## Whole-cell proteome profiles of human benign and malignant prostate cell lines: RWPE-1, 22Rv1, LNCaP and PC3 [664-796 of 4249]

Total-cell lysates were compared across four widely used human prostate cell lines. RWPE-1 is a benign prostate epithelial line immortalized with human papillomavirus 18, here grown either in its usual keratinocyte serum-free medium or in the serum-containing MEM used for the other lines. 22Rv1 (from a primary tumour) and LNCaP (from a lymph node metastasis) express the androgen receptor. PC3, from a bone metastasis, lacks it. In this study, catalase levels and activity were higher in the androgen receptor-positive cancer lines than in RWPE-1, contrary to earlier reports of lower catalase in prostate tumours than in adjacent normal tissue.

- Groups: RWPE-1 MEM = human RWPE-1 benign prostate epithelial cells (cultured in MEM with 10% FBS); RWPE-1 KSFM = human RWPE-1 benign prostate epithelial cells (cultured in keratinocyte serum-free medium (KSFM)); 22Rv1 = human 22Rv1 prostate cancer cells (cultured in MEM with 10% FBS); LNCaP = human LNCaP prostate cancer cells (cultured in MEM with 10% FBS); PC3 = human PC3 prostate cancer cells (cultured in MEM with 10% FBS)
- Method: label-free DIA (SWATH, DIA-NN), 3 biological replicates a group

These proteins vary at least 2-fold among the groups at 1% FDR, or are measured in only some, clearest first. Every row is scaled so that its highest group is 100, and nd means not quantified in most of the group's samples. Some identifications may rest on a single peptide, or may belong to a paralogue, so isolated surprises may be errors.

- VAT1 Synaptic vesicle membrane protein VAT-1 homolog [Q99536]	RWPE-1 MEM = 36, RWPE-1 KSFM = 33, 22Rv1 = 21, LNCaP = 35, PC3 = 100
- EARS2 Nondiscriminating glutamyl-tRNA synthetase EARS2, mitochondrial [Q5JPH6]	RWPE-1 MEM = 48, RWPE-1 KSFM = 61, 22Rv1 = 45, LNCaP = 100, PC3 = 22
- RETSAT All-trans-retinol 13,14-reductase [Q6NUM9]	RWPE-1 MEM = 26, RWPE-1 KSFM = 28, 22Rv1 = 28, LNCaP = 35, PC3 = 100
- COQ6 Ubiquinone biosynthesis monooxygenase COQ6, mitochondrial [Q9Y2Z9]	RWPE-1 MEM = 83, RWPE-1 KSFM = 100, 22Rv1 = 79, LNCaP = 26, PC3 = 23
- RIPK4 Receptor-interacting serine/threonine-protein kinase 4 [P57078]	RWPE-1 MEM = 100, RWPE-1 KSFM = 43, 22Rv1 = 9, LNCaP = 11, PC3 = 35
- AGAP3 Arf-GAP with GTPase, ANK repeat and PH domain-containing protein 3 [Q96P47]	RWPE-1 MEM = 18, RWPE-1 KSFM = 18, 22Rv1 = 100, LNCaP = 54, PC3 = 59
- TEAD1 Transcriptional enhancer factor TEF-1 [P28347]	RWPE-1 MEM = 100, RWPE-1 KSFM = 99, 22Rv1 = 22, LNCaP = 28, PC3 = 57
- PTPRK Receptor-type tyrosine-protein phosphatase kappa [Q15262]	RWPE-1 MEM = 100, RWPE-1 KSFM = 33, 22Rv1 = 14, LNCaP = nd, PC3 = 60
- CALU Calumenin [O43852]	RWPE-1 MEM = 17, RWPE-1 KSFM = 23, 22Rv1 = 36, LNCaP = 52, PC3 = 100
- TMX2 Thioredoxin-related transmembrane protein 2 [Q9Y320]	RWPE-1 MEM = 92, RWPE-1 KSFM = 100, 22Rv1 = 26, LNCaP = 60, PC3 = 80
- ICMT Protein-S-isoprenylcysteine O-methyltransferase [O60725]	RWPE-1 MEM = 25, RWPE-1 KSFM = 29, 22Rv1 = 27, LNCaP = 22, PC3 = 100
- MGME1 Mitochondrial genome maintenance exonuclease 1 [Q9BQP7]	RWPE-1 MEM = 74, RWPE-1 KSFM = 100, 22Rv1 = 61, LNCaP = 55, PC3 = 26
- GPD1L Glycerol-3-phosphate dehydrogenase 1-like protein [Q8N335]	RWPE-1 MEM = 25, RWPE-1 KSFM = 37, 22Rv1 = 84, LNCaP = 59, PC3 = 100
- ARMCX3 Armadillo repeat-containing X-linked protein 3 [Q9UH62]	RWPE-1 MEM = 44, RWPE-1 KSFM = 38, 22Rv1 = 22, LNCaP = 82, PC3 = 100
- KMT2C Histone-lysine N-methyltransferase 2C [Q8NEZ4]	RWPE-1 MEM = 21, RWPE-1 KSFM = 22, 22Rv1 = 100, LNCaP = 24, PC3 = 77
- MCMBP Mini-chromosome maintenance complex-binding protein [Q9BTE3]	RWPE-1 MEM = 100, RWPE-1 KSFM = 94, 22Rv1 = 76, LNCaP = 63, PC3 = 26
- SMPD1 Sphingomyelin phosphodiesterase [P17405]	RWPE-1 MEM = 35, RWPE-1 KSFM = 20, 22Rv1 = 24, LNCaP = 100, PC3 = 29
- LDHA L-lactate dehydrogenase A chain [P00338]	RWPE-1 MEM = 58, RWPE-1 KSFM = 57, 22Rv1 = 27, LNCaP = 43, PC3 = 100
- TOP2A DNA topoisomerase 2-alpha [P11388]	RWPE-1 MEM = 37, RWPE-1 KSFM = 100, 22Rv1 = 24, LNCaP = 16, PC3 = 32
- ETFB Electron transfer flavoprotein subunit beta [P38117]	RWPE-1 MEM = 44, RWPE-1 KSFM = 54, 22Rv1 = 58, LNCaP = 100, PC3 = 25
- DUT Deoxyuridine 5'-triphosphate nucleotidohydrolase, mitochondrial [P33316]	RWPE-1 MEM = 54, RWPE-1 KSFM = 64, 22Rv1 = 100, LNCaP = 80, PC3 = 26
- C1QBP Complement component 1 Q subcomponent-binding protein, mitochondrial [Q07021]	RWPE-1 MEM = 65, RWPE-1 KSFM = 89, 22Rv1 = 47, LNCaP = 100, PC3 = 18
- RNASET2 Ribonuclease T2 [O00584]	RWPE-1 MEM = nd, RWPE-1 KSFM = nd, 22Rv1 = 49, LNCaP = 100, PC3 = 13
- GPRC5A Retinoic acid-induced protein 3 [Q8NFJ5]	RWPE-1 MEM = 100, RWPE-1 KSFM = 18, 22Rv1 = nd, LNCaP = nd, PC3 = 15
- UBE2G2 Ubiquitin-conjugating enzyme E2 G2 [P60604]	RWPE-1 MEM = 71, RWPE-1 KSFM = 63, 22Rv1 = 74, LNCaP = 16, PC3 = 100
- PGK1 Phosphoglycerate kinase 1 [P00558]	RWPE-1 MEM = 37, RWPE-1 KSFM = 39, 22Rv1 = 25, LNCaP = 51, PC3 = 100
- CDKN2A Cyclin-dependent kinase inhibitor 2A [P42771]	RWPE-1 MEM = 100, RWPE-1 KSFM = 71, 22Rv1 = 9, LNCaP = 7, PC3 = 14
- SSRP1 FACT complex subunit SSRP1 [Q08945]	RWPE-1 MEM = 68, RWPE-1 KSFM = 100, 22Rv1 = 41, LNCaP = 23, PC3 = 23
- HEXA Beta-hexosaminidase subunit alpha [P06865]	RWPE-1 MEM = 26, RWPE-1 KSFM = 23, 22Rv1 = 28, LNCaP = 100, PC3 = nd
- BLMH Bleomycin hydrolase [Q13867]	RWPE-1 MEM = 93, RWPE-1 KSFM = 100, 22Rv1 = 67, LNCaP = 53, PC3 = 21
- HELLS Lymphoid-specific helicase [Q9NRZ9]	RWPE-1 MEM = 100, RWPE-1 KSFM = 62, 22Rv1 = 67, LNCaP = 23, PC3 = 32
- SLC16A7 Monocarboxylate transporter 2 [O60669]	RWPE-1 MEM = 72, RWPE-1 KSFM = 100, 22Rv1 = 47, LNCaP = nd, PC3 = 13
- ERCC5 DNA excision repair protein ERCC-5 [P28715]	RWPE-1 MEM = 94, RWPE-1 KSFM = 100, 22Rv1 = 77, LNCaP = 17, PC3 = 38
- AARSD1 Alanyl-tRNA editing protein Aarsd1 [Q9BTE6]	RWPE-1 MEM = 47, RWPE-1 KSFM = 55, 22Rv1 = 59, LNCaP = 100, PC3 = 27
- DCAF5 DDB1- and CUL4-associated factor 5 [Q96JK2]	RWPE-1 MEM = 31, RWPE-1 KSFM = 35, 22Rv1 = 17, LNCaP = 14, PC3 = 100
- SDF2L1 Stromal cell-derived factor 2-like protein 1 [Q9HCN8]	RWPE-1 MEM = 19, RWPE-1 KSFM = 29, 22Rv1 = 100, LNCaP = 47, PC3 = 41
- SRR Serine racemase [Q9GZT4]	RWPE-1 MEM = 11, RWPE-1 KSFM = nd, 22Rv1 = 13, LNCaP = 100, PC3 = 38
- PARP9 Protein mono-ADP-ribosyltransferase PARP9 [Q8IXQ6]	RWPE-1 MEM = 37, RWPE-1 KSFM = 22, 22Rv1 = 32, LNCaP = 42, PC3 = 100
- SERPINB8 Serpin B8 [P50452]	RWPE-1 MEM = 100, RWPE-1 KSFM = 69, 22Rv1 = 11, LNCaP = 16, PC3 = 95
- CHD1L Chromodomain-helicase-DNA-binding protein 1-like [Q86WJ1]	RWPE-1 MEM = 9, RWPE-1 KSFM = 18, 22Rv1 = 100, LNCaP = 50, PC3 = 33
- LTA4H Leukotriene A-4 hydrolase [P09960]	RWPE-1 MEM = 85, RWPE-1 KSFM = 100, 22Rv1 = 48, LNCaP = 29, PC3 = 65
- HMOX1 Heme oxygenase 1 [P09601]	RWPE-1 MEM = 21, RWPE-1 KSFM = nd, 22Rv1 = 10, LNCaP = 100, PC3 = 13
- HLA-C HLA class I histocompatibility antigen, C alpha chain [P10321]	RWPE-1 MEM = 81, RWPE-1 KSFM = 20, 22Rv1 = nd, LNCaP = 18, PC3 = 100
- TARS1 Threonine--tRNA ligase 1, cytoplasmic [P26639]	RWPE-1 MEM = 82, RWPE-1 KSFM = 81, 22Rv1 = 28, LNCaP = 100, PC3 = 50
- RIC8A Chaperone Ric-8A [Q9NPQ8]	RWPE-1 MEM = 76, RWPE-1 KSFM = 68, 22Rv1 = 66, LNCaP = 27, PC3 = 100
- CYRIB CYFIP-related Rac1 interactor B [Q9NUQ9]	RWPE-1 MEM = 84, RWPE-1 KSFM = 92, 22Rv1 = 43, LNCaP = 25, PC3 = 100
- RBM3 RNA-binding protein 3 [P98179]	RWPE-1 MEM = 53, RWPE-1 KSFM = 20, 22Rv1 = 67, LNCaP = 78, PC3 = 100
- MMUT Methylmalonyl-CoA mutase, mitochondrial [P22033]	RWPE-1 MEM = 86, RWPE-1 KSFM = 92, 22Rv1 = 100, LNCaP = 74, PC3 = 28
- LIPA Lysosomal acid lipase/cholesteryl ester hydrolase [P38571]	RWPE-1 MEM = 100, RWPE-1 KSFM = 61, 22Rv1 = 36, LNCaP = 68, PC3 = 23
- PLCD3 1-phosphatidylinositol 4,5-bisphosphate phosphodiesterase delta-3 [Q8N3E9]	RWPE-1 MEM = 100, RWPE-1 KSFM = 73, 22Rv1 = 15, LNCaP = 11, PC3 = 60
- FUBP1 Far upstream element-binding protein 1 [Q96AE4]	RWPE-1 MEM = 100, RWPE-1 KSFM = 86, 22Rv1 = 58, LNCaP = 65, PC3 = 28
- PLOD2 Procollagen-lysine,2-oxoglutarate 5-dioxygenase 2 [O00469]	RWPE-1 MEM = 76, RWPE-1 KSFM = 35, 22Rv1 = 16, LNCaP = 32, PC3 = 100
- FUT11 GDP-fucose protein O-fucosyltransferase 4 [Q495W5]	RWPE-1 MEM = 19, RWPE-1 KSFM = 17, 22Rv1 = 10, LNCaP = 24, PC3 = 100
- METTL13 eEF1A lysine and N-terminal methyltransferase [Q8N6R0]	RWPE-1 MEM = 26, RWPE-1 KSFM = 30, 22Rv1 = 48, LNCaP = 50, PC3 = 100
- DNAJC3 DnaJ homolog subfamily C member 3 [Q13217]	RWPE-1 MEM = 46, RWPE-1 KSFM = 57, 22Rv1 = 100, LNCaP = 22, PC3 = 56
- PPL Periplakin [O60437]	RWPE-1 MEM = 100, RWPE-1 KSFM = 94, 22Rv1 = 19, LNCaP = 27, PC3 = 26
- TRMU Mitochondrial tRNA-specific 2-thiouridylase 1 [O75648]	RWPE-1 MEM = 20, RWPE-1 KSFM = 24, 22Rv1 = 58, LNCaP = 100, PC3 = 38
- CAMK2B Calcium/calmodulin-dependent protein kinase type II subunit beta [Q13554]	RWPE-1 MEM = 11, RWPE-1 KSFM = nd, 22Rv1 = 65, LNCaP = 39, PC3 = 100
- CTPS2 CTP synthase 2 [Q9NRF8]	RWPE-1 MEM = 26, RWPE-1 KSFM = 35, 22Rv1 = 55, LNCaP = 100, PC3 = 71
- SAFB2 Scaffold attachment factor B2 [Q14151]	RWPE-1 MEM = 74, RWPE-1 KSFM = 100, 22Rv1 = 28, LNCaP = 21, PC3 = 53
- OCIAD2 OCIA domain-containing protein 2 [Q56VL3]	RWPE-1 MEM = 75, RWPE-1 KSFM = 50, 22Rv1 = 23, LNCaP = 100, PC3 = 63
- PLCB3 1-phosphatidylinositol 4,5-bisphosphate phosphodiesterase beta-3 [Q01970]	RWPE-1 MEM = 79, RWPE-1 KSFM = 79, 22Rv1 = 66, LNCaP = 25, PC3 = 100
- PRKCD Protein kinase C delta type [Q05655]	RWPE-1 MEM = 25, RWPE-1 KSFM = 22, 22Rv1 = 75, LNCaP = 100, PC3 = 49
- FTH1 Ferritin heavy chain [P02794]	RWPE-1 MEM = 87, RWPE-1 KSFM = 50, 22Rv1 = 22, LNCaP = 100, PC3 = 28
- TMBIM6 Bax inhibitor 1 [P55061]	RWPE-1 MEM = 42, RWPE-1 KSFM = 24, 22Rv1 = 100, LNCaP = 77, PC3 = 16
- LITAF Lipopolysaccharide-induced tumor necrosis factor-alpha factor [Q99732]	RWPE-1 MEM = 100, RWPE-1 KSFM = 29, 22Rv1 = nd, LNCaP = 20, PC3 = nd
- ACAT2 Acetyl-CoA acetyltransferase, cytosolic [Q9BWD1]	RWPE-1 MEM = 73, RWPE-1 KSFM = 100, 22Rv1 = 91, LNCaP = 36, PC3 = 25
- RPP25L Ribonuclease P protein subunit p25-like protein [Q8N5L8]	RWPE-1 MEM = 24, RWPE-1 KSFM = 23, 22Rv1 = 58, LNCaP = 100, PC3 = 43
- TK2 Thymidine kinase 2, mitochondrial [O00142]	RWPE-1 MEM = 21, RWPE-1 KSFM = 17, 22Rv1 = 60, LNCaP = 100, PC3 = 54
- ETFRF1 Electron transfer flavoprotein regulatory factor 1 [Q6IPR1]	RWPE-1 MEM = 37, RWPE-1 KSFM = 35, 22Rv1 = 65, LNCaP = 100, PC3 = 23
- CDH1 Cadherin-1 [P12830]	RWPE-1 MEM = 100, RWPE-1 KSFM = 82, 22Rv1 = 71, LNCaP = 97, PC3 = 23
- CAMK2D Calcium/calmodulin-dependent protein kinase type II subunit delta [Q13557]	RWPE-1 MEM = 61, RWPE-1 KSFM = 57, 22Rv1 = 60, LNCaP = 22, PC3 = 100
- CENPC Centromere protein C [Q03188]	RWPE-1 MEM = 95, RWPE-1 KSFM = 100, 22Rv1 = 34, LNCaP = 21, PC3 = 48
- EPHX2 Bifunctional epoxide hydrolase 2 [P34913]	RWPE-1 MEM = 5, RWPE-1 KSFM = 6, 22Rv1 = 100, LNCaP = 96, PC3 = 44
- NUDT9 ADP-ribose pyrophosphatase, mitochondrial [Q9BW91]	RWPE-1 MEM = 62, RWPE-1 KSFM = 71, 22Rv1 = 62, LNCaP = 100, PC3 = 21
- ARF6 ADP-ribosylation factor 6 [P62330]	RWPE-1 MEM = 71, RWPE-1 KSFM = 70, 22Rv1 = 27, LNCaP = 77, PC3 = 100
- IDI1 Isopentenyl-diphosphate Delta-isomerase 1 [Q13907]	RWPE-1 MEM = 67, RWPE-1 KSFM = 77, 22Rv1 = 100, LNCaP = 87, PC3 = 24
- FOLH1 Glutamate carboxypeptidase 2 [Q04609]	RWPE-1 MEM = 45, RWPE-1 KSFM = 3, 22Rv1 = 41, LNCaP = 100, PC3 = 34
- SUCLG2 Succinate--CoA ligase [GDP-forming] subunit beta, mitochondrial [Q96I99]	RWPE-1 MEM = 30, RWPE-1 KSFM = 37, 22Rv1 = 100, LNCaP = 89, PC3 = 38
- LRRC59 Leucine-rich repeat-containing protein 59 [Q96AG4]	RWPE-1 MEM = 27, RWPE-1 KSFM = 30, 22Rv1 = 27, LNCaP = 32, PC3 = 100
- DOCK5 Dedicator of cytokinesis protein 5 [Q9H7D0]	RWPE-1 MEM = 29, RWPE-1 KSFM = 35, 22Rv1 = 43, LNCaP = 24, PC3 = 100
- H2BC26 Histone H2B type 3-B [Q8N257]	RWPE-1 MEM = 65, RWPE-1 KSFM = 100, 22Rv1 = 28, LNCaP = 18, PC3 = 34
- TCP11L1 T-complex protein 11-like protein 1 [Q9NUJ3]	RWPE-1 MEM = 97, RWPE-1 KSFM = 100, 22Rv1 = 38, LNCaP = 21, PC3 = 40
- NEU1 Sialidase-1 [Q99519]	RWPE-1 MEM = 50, RWPE-1 KSFM = 22, 22Rv1 = 100, LNCaP = 54, PC3 = 97
- IFIT5 Interferon-induced protein with tetratricopeptide repeats 5 [Q13325]	RWPE-1 MEM = 100, RWPE-1 KSFM = 53, 22Rv1 = nd, LNCaP = 8, PC3 = 27
- TTC38 Tetratricopeptide repeat protein 38 [Q5R3I4]	RWPE-1 MEM = 19, RWPE-1 KSFM = 16, 22Rv1 = 57, LNCaP = 100, PC3 = 38
- NT5C2 Cytosolic purine 5'-nucleotidase [P49902]	RWPE-1 MEM = 72, RWPE-1 KSFM = 37, 22Rv1 = 22, LNCaP = 60, PC3 = 100
- NECAP2 Adaptin ear-binding coat-associated protein 2 [Q9NVZ3]	RWPE-1 MEM = 73, RWPE-1 KSFM = 50, 22Rv1 = 31, LNCaP = 23, PC3 = 100
- PTK7 Inactive tyrosine-protein kinase 7 [Q13308]	RWPE-1 MEM = 84, RWPE-1 KSFM = 79, 22Rv1 = 26, LNCaP = 60, PC3 = 100
- LLGL2 LLGL scribble cell polarity complex component 2 [Q6P1M3]	RWPE-1 MEM = 100, RWPE-1 KSFM = 81, 22Rv1 = 80, LNCaP = 24, PC3 = 63
- FAM210B Protein FAM210B, mitochondrial [Q96KR6]	RWPE-1 MEM = 16, RWPE-1 KSFM = 14, 22Rv1 = 21, LNCaP = 100, PC3 = 49
- NRM Nurim [Q8IXM6]	RWPE-1 MEM = 86, RWPE-1 KSFM = 100, 22Rv1 = 48, LNCaP = 23, PC3 = 61
- C8orf82 UPF0598 protein C8orf82 [Q6P1X6]	RWPE-1 MEM = 25, RWPE-1 KSFM = 31, 22Rv1 = 100, LNCaP = 63, PC3 = 62
- PON1 Serum paraoxonase/arylesterase 1 [P27169]	RWPE-1 MEM = nd, RWPE-1 KSFM = nd, 22Rv1 = 100, LNCaP = nd, PC3 = 13
- EPM2AIP1 EPM2A-interacting protein 1 [Q7L775]	RWPE-1 MEM = 24, RWPE-1 KSFM = 24, 22Rv1 = 100, LNCaP = 85, PC3 = 51
- KLC2 Kinesin light chain 2 [Q9H0B6]	RWPE-1 MEM = 25, RWPE-1 KSFM = 25, 22Rv1 = 100, LNCaP = 35, PC3 = 44
- MLEC Malectin [Q14165]	RWPE-1 MEM = 28, RWPE-1 KSFM = 34, 22Rv1 = 100, LNCaP = 73, PC3 = 94
- PARD3 Partitioning defective 3 homolog [Q8TEW0]	RWPE-1 MEM = 78, RWPE-1 KSFM = 74, 22Rv1 = 45, LNCaP = 21, PC3 = 100
- CFL2 Cofilin-2 [Q9Y281]	RWPE-1 MEM = 38, RWPE-1 KSFM = 24, 22Rv1 = 30, LNCaP = 31, PC3 = 100
- CAPN1 Calpain-1 catalytic subunit [P07384]	RWPE-1 MEM = 100, RWPE-1 KSFM = 80, 22Rv1 = 35, LNCaP = 31, PC3 = 81
- PRXL2A Peroxiredoxin-like 2A [Q9BRX8]	RWPE-1 MEM = 65, RWPE-1 KSFM = 80, 22Rv1 = 100, LNCaP = 20, PC3 = nd
- MANBA Beta-mannosidase [O00462]	RWPE-1 MEM = 17, RWPE-1 KSFM = 24, 22Rv1 = 64, LNCaP = 100, PC3 = 36
- SIPA1 Signal-induced proliferation-associated protein 1 [Q96FS4]	RWPE-1 MEM = nd, RWPE-1 KSFM = 33, 22Rv1 = 16, LNCaP = 10, PC3 = 100
- TMEM165 Putative divalent cation/proton antiporter TMEM165 [Q9HC07]	RWPE-1 MEM = 100, RWPE-1 KSFM = 85, 22Rv1 = 22, LNCaP = 94, PC3 = 80
- ELMO2 Engulfment and cell motility protein 2 [Q96JJ3]	RWPE-1 MEM = 24, RWPE-1 KSFM = 21, 22Rv1 = 21, LNCaP = 23, PC3 = 100
- NIFK MKI67 FHA domain-interacting nucleolar phosphoprotein [Q9BYG3]	RWPE-1 MEM = 98, RWPE-1 KSFM = 100, 22Rv1 = 22, LNCaP = 55, PC3 = 39
- BOLA1 BolA-like protein 1 [Q9Y3E2]	RWPE-1 MEM = 34, RWPE-1 KSFM = 41, 22Rv1 = 100, LNCaP = 59, PC3 = 19
- GSTZ1 Maleylacetoacetate isomerase [O43708]	RWPE-1 MEM = 24, RWPE-1 KSFM = 24, 22Rv1 = 50, LNCaP = 100, PC3 = 32
- PTPN1 Tyrosine-protein phosphatase non-receptor type 1 [P18031]	RWPE-1 MEM = 99, RWPE-1 KSFM = 100, 22Rv1 = 34, LNCaP = 32, PC3 = 43
- EGLN1 Egl nine homolog 1 [Q9GZT9]	RWPE-1 MEM = 38, RWPE-1 KSFM = 19, 22Rv1 = 100, LNCaP = 81, PC3 = 96
- GTPBP10 GTP-binding protein 10 [A4D1E9]	RWPE-1 MEM = 43, RWPE-1 KSFM = 53, 22Rv1 = 85, LNCaP = 100, PC3 = 27
- PFN2 Profilin-2 [P35080]	RWPE-1 MEM = 25, RWPE-1 KSFM = 28, 22Rv1 = 70, LNCaP = 50, PC3 = 100
- SCYL1 N-terminal kinase-like protein [Q96KG9]	RWPE-1 MEM = 27, RWPE-1 KSFM = 28, 22Rv1 = 39, LNCaP = 40, PC3 = 100
- SARS2 Serine--tRNA ligase, mitochondrial [Q9NP81]	RWPE-1 MEM = 78, RWPE-1 KSFM = 100, 22Rv1 = 50, LNCaP = 74, PC3 = 28
- HDDC3 Guanosine-3',5'-bis(diphosphate) 3'-pyrophosphohydrolase MESH1 [Q8N4P3]	RWPE-1 MEM = 33, RWPE-1 KSFM = 32, 22Rv1 = 80, LNCaP = 100, PC3 = 14
- ZBTB10 Zinc finger and BTB domain-containing protein 10 [Q96DT7]	RWPE-1 MEM = 13, RWPE-1 KSFM = 14, 22Rv1 = 100, LNCaP = 51, PC3 = 16
- PSAT1 Phosphoserine aminotransferase [Q9Y617]	RWPE-1 MEM = 40, RWPE-1 KSFM = 48, 22Rv1 = 36, LNCaP = 100, PC3 = 25
- HMBS Porphobilinogen deaminase [P08397]	RWPE-1 MEM = 28, RWPE-1 KSFM = 36, 22Rv1 = 64, LNCaP = 100, PC3 = 42
- APP Amyloid-beta precursor protein [P05067]	RWPE-1 MEM = 49, RWPE-1 KSFM = 38, 22Rv1 = 32, LNCaP = 24, PC3 = 100
- GPX4 Phospholipid hydroperoxide glutathione peroxidase GPX4 [P36969]	RWPE-1 MEM = 80, RWPE-1 KSFM = 100, 22Rv1 = 52, LNCaP = 33, PC3 = 18
- THUMPD1 THUMP domain-containing protein 1 [Q9NXG2]	RWPE-1 MEM = 41, RWPE-1 KSFM = 46, 22Rv1 = 61, LNCaP = 100, PC3 = 28
- SLC4A7 Sodium bicarbonate cotransporter 3 [Q9Y6M7]	RWPE-1 MEM = 21, RWPE-1 KSFM = 26, 22Rv1 = 23, LNCaP = 60, PC3 = 100
- BPNT2 Golgi-resident adenosine 3',5'-bisphosphate 3'-phosphatase [Q9NX62]	RWPE-1 MEM = 35, RWPE-1 KSFM = 31, 22Rv1 = 39, LNCaP = 100, PC3 = 20
- LSS Lanosterol synthase [P48449]	RWPE-1 MEM = 77, RWPE-1 KSFM = 100, 22Rv1 = 56, LNCaP = 29, PC3 = 40
- AGK Acylglycerol kinase, mitochondrial [Q53H12]	RWPE-1 MEM = 25, RWPE-1 KSFM = 27, 22Rv1 = 57, LNCaP = 100, PC3 = 48
- NMRAL1 NmrA-like family domain-containing protein 1 [Q9HBL8]	RWPE-1 MEM = 26, RWPE-1 KSFM = 27, 22Rv1 = 53, LNCaP = 100, PC3 = 33
- UBE2Z Ubiquitin-conjugating enzyme E2 Z [Q9H832]	RWPE-1 MEM = 28, RWPE-1 KSFM = 24, 22Rv1 = 26, LNCaP = 32, PC3 = 100
- ANO10 Anoctamin-10 [Q9NW15]	RWPE-1 MEM = 31, RWPE-1 KSFM = 29, 22Rv1 = 15, LNCaP = 32, PC3 = 100
- KBTBD11 Kelch repeat and BTB domain-containing protein 11 [O94819]	RWPE-1 MEM = nd, RWPE-1 KSFM = nd, 22Rv1 = 100, LNCaP = 25, PC3 = 15
- GSTO1 Glutathione S-transferase omega-1 [P78417]	RWPE-1 MEM = 97, RWPE-1 KSFM = 100, 22Rv1 = 27, LNCaP = 44, PC3 = 35
- CPT2 Carnitine O-palmitoyltransferase 2, mitochondrial [P23786]	RWPE-1 MEM = 25, RWPE-1 KSFM = 28, 22Rv1 = 66, LNCaP = 100, PC3 = 27
- MECP2 Methyl-CpG-binding protein 2 [P51608]	RWPE-1 MEM = 82, RWPE-1 KSFM = 100, 22Rv1 = 18, LNCaP = 29, PC3 = 64
- PGLS 6-phosphogluconolactonase [O95336]	RWPE-1 MEM = 35, RWPE-1 KSFM = 35, 22Rv1 = 72, LNCaP = 25, PC3 = 100